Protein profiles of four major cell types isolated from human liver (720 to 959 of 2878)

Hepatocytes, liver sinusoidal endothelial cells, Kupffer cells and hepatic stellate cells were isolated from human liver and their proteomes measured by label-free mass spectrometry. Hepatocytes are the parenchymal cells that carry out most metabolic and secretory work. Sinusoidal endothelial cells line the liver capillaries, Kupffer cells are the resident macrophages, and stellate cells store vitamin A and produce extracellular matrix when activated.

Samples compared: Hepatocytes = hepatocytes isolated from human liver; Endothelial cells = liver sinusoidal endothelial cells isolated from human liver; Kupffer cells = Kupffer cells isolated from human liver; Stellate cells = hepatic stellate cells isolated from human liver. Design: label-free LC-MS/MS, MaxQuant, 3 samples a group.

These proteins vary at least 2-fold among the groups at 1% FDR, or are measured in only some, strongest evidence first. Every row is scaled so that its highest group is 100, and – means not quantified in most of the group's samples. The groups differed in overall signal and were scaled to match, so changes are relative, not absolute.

| symbol | protein name | Hepatocytes | Endothelial cells | Kupffer cells | Stellate cells |
| --- | --- | --- | --- | --- | --- |
| RALA | Ras-related protein Ral-A | 6 | 100 | 51 | 90 |
| BAX | Apoptosis regulator BAX | 5 | 100 | 64 | 71 |
| GGCX | Vitamin K-dependent gamma-carboxylase | 100 | 5 | 8 | 9 |
| ATP5F1D | ATP synthase F(1) complex subunit delta, mitochondrial | 100 | 3 | 11 | 12 |
| AGPAT5 | 1-acyl-sn-glycerol-3-phosphate acyltransferase epsilon | 100 | 64 | 73 | 6 |
| PIEZO1 | Piezo-type mechanosensitive ion channel component 1 | – | 34 | 5 | 100 |
| PIK3CD | Phosphatidylinositol 4,5-bisphosphate 3-kinase catalytic subunit delta isoform | – | – | 100 | 3 |
| CGNL1 | Cingulin-like protein 1 | 100 | – | 3 | – |
| SPR | Sepiapterin reductase | 100 | 5 | 7 | 11 |
| CTSZ | Cathepsin Z | 100 | 8 | 93 | 15 |
| RAB20 | Ras-related protein Rab-20 | 53 | 2 | 100 | – |
| HOGA1 | 4-hydroxy-2-oxoglutarate aldolase, mitochondrial | 100 | – | 4 | – |
| ABCB1 | ATP-dependent translocase ABCB1 | 100 | – | 24 | 2 |
| ETFRF1 | Electron transfer flavoprotein regulatory factor 1 | 100 | – | 5 | – |
| C4B | Complement C4-B | 100 | – | 4 | – |
| GMFG | Glia maturation factor gamma | – | 34 | 100 | 5 |
| ZBTB20 | Zinc finger and BTB domain-containing protein 20 | 100 | 3 | 14 | 12 |
| ITGA5 | Integrin alpha-5 | 5 | 100 | 7 | 88 |
| ABHD6 | Monoacylglycerol lipase ABHD6 | 100 | 2 | 24 | 4 |
| DRAP1 | Dr1-associated corepressor | 4 | 59 | 100 | 47 |
| SUCLG1 | Succinate--CoA ligase [ADP/GDP-forming] subunit alpha, mitochondrial | 100 | 6 | 38 | 7 |
| NUDT6 | Nucleoside diphosphate-linked moiety X motif 6 | 100 | – | 3 | – |
| PKP2 | Plakophilin-2 | 100 | – | 6 | – |
| ARRB1 | Beta-arrestin-1 | – | 57 | 100 | 5 |
| LRRC8A | Volume-regulated anion channel subunit LRRC8A | 3 | 100 | 18 | 65 |
| CASP3 | Caspase-3 | 4 | 100 | 53 | 45 |
| RAVER1 | Ribonucleoprotein PTB-binding 1 | 5 | 51 | 100 | 30 |
| A1CF | APOBEC1 complementation factor | 100 | – | 5 | – |
| WDR6 | tRNA (34-2'-O)-methyltransferase regulator WDR6 | 17 | 79 | 3 | 100 |
| SLC25A22 | Mitochondrial glutamate carrier 1 | 100 | 6 | 11 | 15 |
| PPA2 | Inorganic pyrophosphatase 2, mitochondrial | 100 | 8 | 39 | 11 |
| TBC1D4 | TBC1 domain family member 4 | 3 | 100 | 11 | 13 |
| MACROH2A2 | Core histone macro-H2A.2 | 38 | 3 | 100 | 80 |
| LLGL1 | Lethal(2) giant larvae protein homolog 1 | – | 78 | 2 | 100 |
| ECE1 | Endothelin-converting enzyme 1 | 6 | 30 | 3 | 100 |
| TTYH3 | Protein tweety homolog 3 | 2 | 18 | 6 | 100 |
| MYORG | Myogenesis-regulating glycosidase | 100 | 3 | – | – |
| FBP1 | Fructose-1,6-bisphosphatase 1 | 100 | – | 9 | – |
| NHERF1 | Na(+)/H(+) exchange regulatory cofactor NHE-RF1 | 98 | 8 | 100 | 5 |
| CMPK2 | UMP-CMP kinase 2, mitochondrial | – | 3 | 100 | – |
| OXSM | 3-oxoacyl-[acyl-carrier-protein] synthase, mitochondrial | 100 | 3 | 15 | 5 |
| TMEM97 | Sigma intracellular receptor 2 | 100 | 8 | 5 | 4 |
| SQOR | Sulfide:quinone oxidoreductase, mitochondrial | 81 | 9 | 100 | 26 |
| ITIH2 | Inter-alpha-trypsin inhibitor heavy chain H2 | 100 | 3 | 23 | 6 |
| XPNPEP3 | Xaa-Pro aminopeptidase 3 | 100 | 4 | 8 | 8 |
| PPP3CB | Serine/threonine-protein phosphatase 2B catalytic subunit beta isoform | 100 | – | – | 2 |
| LACTB2 | Endoribonuclease LACTB2 | 100 | 6 | 12 | 7 |
| VPS39 | Vam6/Vps39-like protein | 6 | 18 | 100 | 30 |
| APOA1 | Apolipoprotein A-I | 100 | – | 7 | – |
| DNAAF5 | Dynein axonemal assembly factor 5 | – | 100 | 3 | 57 |
| CTSH | Pro-cathepsin H | 66 | 3 | 100 | – |
| IGFBP2 | Insulin-like growth factor-binding protein 2 | 3 | 20 | 100 | 12 |
| HDLBP | Vigilin | 100 | 52 | 11 | 94 |
| PRMT1 | Protein arginine N-methyltransferase 1 | 10 | 100 | 35 | 99 |
| HS2ST1 | Heparan sulfate 2-O-sulfotransferase 1 | 15 | 54 | 4 | 100 |
| MACROH2A1 | Core histone macro-H2A.1 | 12 | 10 | 100 | 14 |
| DHCR24 | Delta(24)-sterol reductase | 100 | 10 | 8 | 6 |
| MXRA8 | Matrix remodeling-associated protein 8 | – | 4 | – | 100 |
| VSIR | V-type immunoglobulin domain-containing suppressor of T-cell activation | – | 4 | 100 | 7 |
| SAA4 | Serum amyloid A-4 protein | 100 | – | 3 | 2 |
| GALM | Galactose mutarotase | 100 | – | 5 | 3 |
| OSTF1 | Osteoclast-stimulating factor 1 | 4 | 23 | 100 | 19 |
| PCYT2 | Ethanolamine-phosphate cytidylyltransferase | 100 | 19 | 11 | 5 |
| THBS2 | Thrombospondin-2 | – | 4 | – | 100 |
| P4HA1 | Prolyl 4-hydroxylase subunit alpha-1 | 2 | 7 | 11 | 100 |
| CHMP4B | Charged multivesicular body protein 4b | 4 | 24 | 100 | 70 |
| H2AZ1/H2AZ2 | Histone H2A.Z | 11 | 10 | 100 | 6 |
| GGT7 | Glutathione hydrolase 7 | 90 | 21 | 4 | 100 |
| TAGLN2 | Transgelin-2 | 7 | 72 | 43 | 100 |
| MGLL | Monoglyceride lipase | 100 | 9 | 6 | 22 |
| TRAM2 | Translocating chain-associated membrane protein 2 | 37 | 100 | 5 | 97 |
| NAXD | ATP-dependent (S)-NAD(P)H-hydrate dehydratase | 100 | 2 | 33 | 20 |
| DHRS13 | Dehydrogenase/reductase SDR family member 13 | 100 | 4 | 3 | 3 |
| MAP2 | Microtubule-associated protein 2 | – | 77 | 3 | 100 |
| MFGE8 | Lactadherin | – | 5 | – | 100 |
| STAT5A | Signal transducer and activator of transcription 5A | 9 | 22 | 100 | 5 |
| CAP1 | Adenylyl cyclase-associated protein 1 | 8 | 46 | 100 | 61 |
| GNMT | Glycine N-methyltransferase | 100 | – | 4 | – |
| CD9 | CD9 antigen | – | 100 | 2 | 42 |
| OSBPL8 | Oxysterol-binding protein-related protein 8 | 7 | 14 | 38 | 100 |
| SIRT5 | NAD-dependent protein deacylase sirtuin-5, mitochondrial | 100 | 6 | 16 | 7 |
| SLC39A14 | Metal cation symporter ZIP14 | 100 | 3 | 6 | 18 |
| PRNP | Major prion protein | 5 | 16 | 10 | 100 |
| DNAH9 | Dynein axonemal heavy chain 9 | – | 5 | 100 | 3 |
| C1S | Complement C1s subcomponent | 100 | – | 8 | 7 |
| CSRP1 | Cysteine and glycine-rich protein 1 | 6 | 43 | 20 | 100 |
| PIPOX | Peroxisomal sarcosine oxidase | 100 | – | 9 | – |
| HIP1R | Huntingtin-interacting protein 1-related protein | 100 | 83 | 10 | 4 |
| ACSM3 | Acyl-coenzyme A synthetase ACSM3, mitochondrial | 100 | – | 4 | – |
| CFB | Complement factor B | 100 | – | 7 | – |
| RDH16 | Retinol dehydrogenase 16 | 100 | – | 6 | – |
| ARPC1A | Actin-related protein 2/3 complex subunit 1A | 100 | 28 | 6 | 99 |
| H2BC12/H2BC4/H2BC12L | Histone H2B type 1-K | 21 | 14 | 100 | 12 |
| RAB27A | Ras-related protein Rab-27A | 48 | 7 | 100 | 6 |
| TEP1 | Telomerase protein component 1 | 100 | 5 | 11 | 31 |
| ADAM15 | Disintegrin and metalloproteinase domain-containing protein 15 | – | 100 | 4 | 10 |
| HIGD1A | HIG1 domain family member 1A, mitochondrial | 100 | 5 | 24 | 7 |
| ALDH1A1 | Aldehyde dehydrogenase 1A1 | 100 | 12 | 8 | 4 |
| MAP4 | Microtubule-associated protein 4 | 23 | 81 | 11 | 100 |
| EHD3 | EH domain-containing protein 3 | 3 | 22 | 100 | 7 |
| LPIN2 | Phosphatidate phosphatase LPIN2 | 100 | 3 | 7 | 4 |
| GGH | Gamma-glutamyl hydrolase | 100 | 13 | 91 | 8 |
| SLC12A4 | Solute carrier family 12 member 4 | 3 | 19 | 6 | 100 |
| CYP2B6 | Cytochrome P450 2B6 | 100 | – | 3 | – |
| CYP2C8 | Cytochrome P450 2C8 | 100 | – | 4 | – |
| ECHDC1 | Ethylmalonyl-CoA decarboxylase | 100 | 8 | 64 | 14 |
| PPID | Peptidyl-prolyl cis-trans isomerase D | 100 | 19 | 6 | 16 |
| ABCD1 | ATP-binding cassette sub-family D member 1 | 76 | 6 | 100 | 61 |
| VPS18 | Vacuolar protein sorting-associated protein 18 homolog | 8 | 53 | 100 | 97 |
| ASH2L | Set1/Ash2 histone methyltransferase complex subunit ASH2 | 5 | 47 | 100 | 17 |
| SGPL1 | Sphingosine-1-phosphate lyase 1 | 100 | 8 | 97 | 31 |
| YES1 | Tyrosine-protein kinase Yes | 7 | 93 | 100 | 53 |
| BACE1 | Beta-secretase 1 | – | 2 | – | 100 |
| SIGMAR1 | Sigma non-opioid intracellular receptor 1 | 100 | 14 | 10 | 23 |
| CTSD | Cathepsin D | 94 | 9 | 100 | 22 |
| EPS8L2 | Epidermal growth factor receptor kinase substrate 8-like protein 2 | 100 | 33 | 2 | 19 |
| NDUFV2 | NADH dehydrogenase [ubiquinone] flavoprotein 2, mitochondrial | 100 | 8 | 45 | 14 |
| AK2 | Adenylate kinase 2, mitochondrial | 100 | 11 | 66 | 14 |
| TOP2B | DNA topoisomerase 2-beta | 9 | 20 | 100 | 22 |
| SEPTIN11 | Septin-11 | 9 | 39 | 21 | 100 |
| ATP1B1 | Sodium/potassium-transporting ATPase subunit beta-1 | 100 | 13 | 19 | 6 |
| HABP2 | Factor VII-activating protease | 63 | 3 | 100 | 16 |
| EFHD2 | EF-hand domain-containing protein D2 | 11 | 20 | 100 | 10 |
| PLP2 | Proteolipid protein 2 | 7 | 65 | 46 | 100 |
| NF1 | Neurofibromin | 4 | 24 | 5 | 100 |
| NCDN | Neurochondrin | – | 55 | 5 | 100 |
| ABHD5 | 1-acylglycerol-3-phosphate O-acyltransferase ABHD5 | 100 | – | 5 | 3 |
| SERPINB8 | Serpin B8 | 3 | 18 | 100 | 19 |
| NOTCH2 | Neurogenic locus notch homolog protein 2 | 5 | 20 | 3 | 100 |
| DMXL2 | DmX-like protein 2 | – | 3 | 100 | 6 |
| HIP1 | Huntingtin-interacting protein 1 | 15 | 79 | 100 | 5 |
| CLEC3B | Tetranectin | – | 18 | 100 | 5 |
| TRA2B | Transformer-2 protein homolog beta | 46 | 100 | 3 | 52 |
| MAN1A1 | Mannosyl-oligosaccharide 1,2-alpha-mannosidase IA | 100 | 14 | 16 | 8 |
| P4HA2 | Prolyl 4-hydroxylase subunit alpha-2 | – | 11 | – | 100 |
| DLD | Dihydrolipoyl dehydrogenase, mitochondrial | 100 | 12 | 33 | 12 |
| ATXN2 | Ataxin-2 | 98 | 65 | 6 | 100 |
| PRCP | Lysosomal Pro-X carboxypeptidase | 5 | 25 | 100 | 24 |
| FADS2 | Acyl-CoA 6-desaturase | 38 | 100 | 5 | 56 |
| FNBP1 | Formin-binding protein 1 | – | 10 | 100 | 6 |
| SLC43A2 | Large neutral amino acids transporter small subunit 4 | – | 6 | 100 | 2 |
| LMAN1 | Protein ERGIC-53 | 100 | 11 | 16 | 27 |
| SYNGR2 | Synaptogyrin-2 | 12 | 11 | 100 | 8 |
| SLC25A11 | Mitochondrial 2-oxoglutarate/malate carrier protein | 100 | 11 | 42 | 17 |
| UGT1A9/UGT1A8/UGT1A10 | UDP-glucuronosyltransferase 1A9 | 100 | – | 5 | – |
| ADD1 | Alpha-adducin | 7 | 64 | 23 | 100 |
| OSMR | Oncostatin-M-specific receptor subunit beta | – | 3 | – | 100 |
| PARVA | Alpha-parvin | 14 | 52 | 4 | 100 |
| RRAS2 | Ras-related protein R-Ras2 | 44 | 43 | 9 | 100 |
| UQCRC1 | Cytochrome b-c1 complex subunit 1, mitochondrial | 100 | 11 | 45 | 14 |
| MGST3 | Glutathione S-transferase 3, mitochondrial | 100 | 18 | 8 | 28 |
| MTHFS | 5-formyltetrahydrofolate cyclo-ligase | 100 | – | 5 | – |
| FAM98C | Protein FAM98C | 100 | 3 | 25 | 9 |
| COX4I1 | Cytochrome c oxidase subunit 4 isoform 1, mitochondrial | 100 | 14 | 57 | 12 |
| HACL1 | 2-hydroxyacyl-CoA lyase 1 | 100 | 4 | 9 | 8 |
| REXO2 | Oligoribonuclease, mitochondrial | 17 | 78 | 7 | 100 |
| CD63 | CD63 antigen | 6 | 27 | 63 | 100 |
| SEPTIN6 | Septin-6 | 8 | 6 | 100 | 6 |
| DST | Dystonin | 14 | 55 | 6 | 100 |
| TRAPPC4 | Trafficking protein particle complex subunit 4 | 5 | 33 | 100 | 39 |
| COL6A1 | Collagen alpha-1(VI) chain | 10 | 36 | 5 | 100 |
| ATP6V1E1 | V-type proton ATPase subunit E 1 | 8 | 29 | 100 | 89 |
| CHCHD4 | Mitochondrial intermembrane space import and assembly protein 40 | 100 | 8 | 14 | 7 |
| ABCD4 | Lysosomal cobalamin transporter ABCD4 | 100 | 2 | 11 | 4 |
| ITGA1 | Integrin alpha-1 | 100 | 4 | 28 | 43 |
| EBP | 3-beta-hydroxysteroid-Delta(8),Delta(7)-isomerase | 100 | 9 | 15 | 6 |
| GRK2 | Beta-adrenergic receptor kinase 1 | – | 24 | 100 | 5 |
| ATM | Serine-protein kinase ATM | 4 | 12 | 100 | 10 |
| EHD4 | EH domain-containing protein 4 | 8 | 100 | 76 | 26 |
| CUL4B | Cullin-4B | 8 | 100 | 18 | 31 |
| COX6C | Cytochrome c oxidase subunit 6C | 100 | 14 | 56 | 11 |
| A1BG | Alpha-1B-glycoprotein | 100 | – | 7 | – |
| AGXT2 | Alanine--glyoxylate aminotransferase 2, mitochondrial | 100 | – | 6 | – |
| DCK | Deoxycytidine kinase | – | 31 | 100 | 4 |
| ATP2B1 | Plasma membrane calcium-transporting ATPase 1 | 5 | 23 | 65 | 100 |
| PDIA4 | Protein disulfide-isomerase A4 | 100 | 12 | 38 | 14 |
| SELENOI | Ethanolaminephosphotransferase 1 | 100 | 3 | – | 3 |
| THOC5 | THO complex subunit 5 | 4 | 100 | 70 | 46 |
| APOC1 | Apolipoprotein C-I | 100 | – | 7 | – |
| ITIH4 | Inter-alpha-trypsin inhibitor heavy chain H4 | 100 | – | 8 | – |
| CSK | Tyrosine-protein kinase CSK | 4 | 9 | 100 | 13 |
| MMAB | Corrinoid adenosyltransferase MMAB | 100 | 10 | 7 | 6 |
| ATP6V1C1 | V-type proton ATPase subunit C 1 | 9 | 35 | 100 | 64 |
| SPTLC2 | Serine palmitoyltransferase 2 | 5 | 100 | 75 | 66 |
| BLVRB | Flavin reductase (NADPH) | 100 | 10 | 40 | 7 |
| NFKB2 | Nuclear factor NF-kappa-B p100 subunit | 7 | 100 | 47 | 83 |
| ERG28 | Ergosterol biosynthetic protein 28 homolog | 100 | 12 | 7 | 12 |
| AGA | N(4)-(beta-N-acetylglucosaminyl)-L-asparaginase | – | 1 | 100 | – |
| SCPEP1 | Retinoid-inducible serine carboxypeptidase | 12 | 3 | 100 | 8 |
| CEBPB | CCAAT/enhancer-binding protein beta | 23 | 5 | 100 | 20 |
| MAIP1 | m-AAA protease-interacting protein 1, mitochondrial | 100 | 4 | 17 | 22 |
| NT5E | 5'-nucleotidase | 5 | 57 | 18 | 100 |
| SLC43A1 | Large neutral amino acids transporter small subunit 3 | 100 | – | 7 | – |
| UQCRQ | Cytochrome b-c1 complex subunit 8 | 100 | 13 | 3 | 5 |
| PIP4K2A | Phosphatidylinositol 5-phosphate 4-kinase type-2 alpha | – | 7 | 100 | 15 |
| FARP1 | FERM, ARHGEF and pleckstrin domain-containing protein 1 | 100 | 5 | 10 | 31 |
| TMEM254 | Transmembrane protein 254 | 100 | 2 | 17 | 21 |
| MSRA | Mitochondrial peptide methionine sulfoxide reductase | 100 | 6 | 26 | 3 |
| PAH | Phenylalanine-4-hydroxylase | 100 | – | 5 | – |
| ACBD4 | Acyl-CoA-binding domain-containing protein 4 | 100 | – | 4 | – |
| MYO18A | Unconventional myosin-XVIIIa | 100 | 10 | 46 | 17 |
| PEX1 | Peroxisomal ATPase PEX1 | 100 | 5 | 10 | 5 |
| GIPC1 | PDZ domain-containing protein GIPC1 | 8 | 58 | 8 | 100 |
| TM4SF1 | Transmembrane 4 L6 family member 1 | – | 100 | 3 | 25 |
| CBR1 | Carbonyl reductase [NADPH] 1 | 100 | 13 | 9 | 9 |
| FOCAD | Focadhesin | 17 | 100 | 7 | 65 |
| EPB41L3 | Band 4.1-like protein 3 | 2 | 14 | 100 | 36 |
| SMCHD1 | Structural maintenance of chromosomes flexible hinge domain-containing protein 1 | – | 19 | 100 | 6 |
| FKBP2 | Peptidyl-prolyl cis-trans isomerase FKBP2 | 100 | 8 | 29 | 12 |
| HSPG2 | Basement membrane-specific heparan sulfate proteoglycan core protein | 7 | 100 | 21 | 47 |
| RAB43 | Ras-related protein Rab-43 | 100 | 6 | 28 | 10 |
| MT-CYB | Cytochrome b | 100 | 20 | 31 | 4 |
| CDC42EP1 | Cdc42 effector protein 1 | 10 | 56 | 6 | 100 |
| YBX3 | Y-box-binding protein 3 | 7 | 100 | 6 | 77 |
| GHITM | Growth hormone-inducible transmembrane protein | 100 | 8 | 91 | 27 |
| FN1 | Fibronectin | 9 | 76 | 88 | 100 |
| TPD52 | Tumor protein D52 | 100 | 4 | 24 | – |
| AGPAT3 | 1-acyl-sn-glycerol-3-phosphate acyltransferase gamma | 100 | 7 | 44 | 14 |
| ADD3 | Gamma-adducin | 9 | 73 | 40 | 100 |
| AK1 | Adenylate kinase isoenzyme 1 | 100 | 88 | 3 | 95 |
| PPIF | Peptidyl-prolyl cis-trans isomerase F, mitochondrial | 100 | 7 | 17 | 14 |
| GLYCTK | Glycerate kinase | 100 | – | 6 | – |
| NEXN | Nexilin | – | 6 | – | 100 |
| ABCB4 | Phosphatidylcholine translocator ABCB4 | 100 | – | 6 | – |
| STK4 | Serine/threonine-protein kinase 4 | – | 8 | 100 | 5 |
| CSRP2 | Cysteine and glycine-rich protein 2 | 3 | 4 | – | 100 |
| MYL9 | Myosin regulatory light polypeptide 9 | – | 4 | – | 100 |
| SERPINB9 | Serpin B9 | – | 100 | 93 | 8 |
| BORCS7 | BLOC-1-related complex subunit 7 | – | 2 | 100 | 14 |
| NAA15 | N-alpha-acetyltransferase 15, NatA auxiliary subunit | 7 | 100 | 24 | 59 |
| CTDSPL2 | CTD small phosphatase-like protein 2 | 5 | 16 | 100 | 6 |
| ANXA5 | Annexin A5 | 9 | 39 | 41 | 100 |
| BCL2L13 | Bcl-2-like protein 13 | 100 | 9 | 19 | 18 |
| TMEM43 | Transmembrane protein 43 | 6 | 48 | 31 | 100 |
| NUDT8 | Mitochondrial coenzyme A diphosphatase NUDT8 | 100 | 6 | – | – |
| PLXNB1 | Plexin-B1 | 100 | – | 5 | 17 |
| CEPT1 | Choline/ethanolaminephosphotransferase 1 | 88 | 9 | 100 | 21 |
| ENPP4 | Bis(5'-adenosyl)-triphosphatase ENPP4 | 4 | – | 100 | 7 |
| SLC22A3 | Solute carrier family 22 member 3 | 100 | – | 5 | 4 |
| CNN2 | Calponin-2 | – | 24 | 9 | 100 |